**Phosphorylation sites in hearts of wild-type, ErbB2 knock-in, ERRα knockout and double-mutant mice**

Phosphopeptides were enriched with titanium dioxide from whole hearts of 15-week-old male FVB mice and measured by label-free mass spectrometry. The genotypes were wild type, an ErbB2 cDNA knock-in that attenuates ErbB2 activity, a knockout of the nuclear receptor ERRα (estrogen-related receptor alpha, a master regulator of mitochondrial and fatty-acid oxidation genes), and a cross carrying both lesions. ErbB2 and ERRα are co-targeting candidates in HER2-positive breast cancer, and these mice model the effects of losing both on the heart, which develops dilated cardiomyopathy.

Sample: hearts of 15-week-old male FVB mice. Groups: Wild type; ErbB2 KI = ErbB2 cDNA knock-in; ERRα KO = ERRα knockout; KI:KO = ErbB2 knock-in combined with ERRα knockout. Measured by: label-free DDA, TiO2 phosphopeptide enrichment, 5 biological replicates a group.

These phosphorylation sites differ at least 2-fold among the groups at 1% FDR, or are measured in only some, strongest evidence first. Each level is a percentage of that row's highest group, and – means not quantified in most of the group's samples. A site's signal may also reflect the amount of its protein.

* Myom1 S863 [Q62234]; Wild type = 100, ErbB2 KI = 35, ERRα KO = 9, KI:KO = 10
* Rilp S293 and/or S294 [Q5ND29]; Wild type = 100, ErbB2 KI = 72, ERRα KO = 32, KI:KO = 12
* Eif4g1 T214 [Q6NZJ6]; Wild type = 11, ErbB2 KI = 30, ERRα KO = 84, KI:KO = 100
* Cavin4 S257 [A2AMM0]; Wild type = 12, ErbB2 KI = 41, ERRα KO = 27, KI:KO = 100
* Pdha1 S300 [P35486]; Wild type = 58, ErbB2 KI = 21, ERRα KO = 100, KI:KO = 34
* Ehd4 S15 [Q9EQP2]; Wild type = –, ErbB2 KI = 22, ERRα KO = 100, KI:KO = 85
* Pdha1 S293 [P35486]; Wild type = 51, ErbB2 KI = 17, ERRα KO = 100, KI:KO = 25
* Srrm2 S231 and/or T233 [Q8BTI8]; Wild type = 60, ErbB2 KI = 48, ERRα KO = 100, KI:KO = 23
* Smtnl2 S98 [Q8CI12]; Wild type = 21, ErbB2 KI = 52, ERRα KO = 62, KI:KO = 100
* Dcaf8 S123 and/or S124 [Q8N7N5]; Wild type = 100, ErbB2 KI = 41, ERRα KO = 34, KI:KO = 25
* Akap1 S101 and/or S103 [O08715]; Wild type = 37, ErbB2 KI = 100, ERRα KO = 27, KI:KO = 49
* Sntb1 S218 [Q99L88]; Wild type = 100, ErbB2 KI = 91, ERRα KO = 31, KI:KO = 73
* Slc2a4 S10 [P14142]; Wild type = 26, ErbB2 KI = 52, ERRα KO = 69, KI:KO = 100
* Tvp23b T199 [Q9D8T4]; Wild type = 32, ErbB2 KI = 63, ERRα KO = 43, KI:KO = 100
* Cobll1 S384 [Q3UMF0]; Wild type = 28, ErbB2 KI = 40, ERRα KO = 61, KI:KO = 100
* Sorbs2 S251 [Q3UTJ2]; Wild type = 28, ErbB2 KI = 68, ERRα KO = 83, KI:KO = 100
* Sntb1 T213 [Q99L88]; Wild type = 100, ErbB2 KI = 97, ERRα KO = 33, KI:KO = 79
* Eif3b S79 [Q8JZQ9]; Wild type = 100, ErbB2 KI = 42, ERRα KO = 89, KI:KO = 31
* Ttn S33915 [A2ASS6]; Wild type = 100, ErbB2 KI = 38, ERRα KO = 40, KI:KO = 26
* Smtnl2 T96 [Q8CI12]; Wild type = 26, ErbB2 KI = 52, ERRα KO = 62, KI:KO = 100
* Steap3 S17 and/or S20 [Q8CI59]; Wild type = 30, ErbB2 KI = 45, ERRα KO = 78, KI:KO = 100
* Ttn S288 [A2ASS6]; Wild type = 100, ErbB2 KI = 52, ERRα KO = 30, KI:KO = 33
* Ttn S283 [A2ASS6]; Wild type = 100, ErbB2 KI = 52, ERRα KO = 32, KI:KO = 33
* Ttn S281 [A2ASS6]; Wild type = 100, ErbB2 KI = 52, ERRα KO = 33, KI:KO = 33
* Twf2 S349 [Q9Z0P5]; Wild type = 33, ErbB2 KI = 84, ERRα KO = 55, KI:KO = 100
* Cobll1 T304 [Q3UMF0]; Wild type = 35, ErbB2 KI = 49, ERRα KO = 97, KI:KO = 100
* Smtnl2 S250 [Q8CI12]; Wild type = 35, ErbB2 KI = 74, ERRα KO = 60, KI:KO = 100
* Ttn S262 and/or S264 and/or T266 [A2ASS6]; Wild type = 97, ErbB2 KI = 81, ERRα KO = 100, KI:KO = 43
* Csrp3 S95 [P50462]; Wild type = 100, ErbB2 KI = 57, ERRα KO = 40, KI:KO = 48
* Ttn S34107 and/or S34109 [A2ASS6]; Wild type = 67, ErbB2 KI = 51, ERRα KO = 100, KI:KO = 45
* Cobll1 S396 [Q3UMF0]; Wild type = –, ErbB2 KI = –, ERRα KO = 48, KI:KO = 100

Pdha1 S293 and S300, the inhibitory sites that pyruvate dehydrogenase kinases act on, are highest in ERRα knockout hearts. Several sarcomeric sites, including Myom1 S863 and a group of titin sites, are highest in wild type, while sites on Smtnl2, Cobll1, Cavin4 and the glucose transporter Slc2a4 peak in the double mutant. Total protein levels were not measured, so a shift in a site may reflect a change in the amount of its protein rather than in its phosphorylation.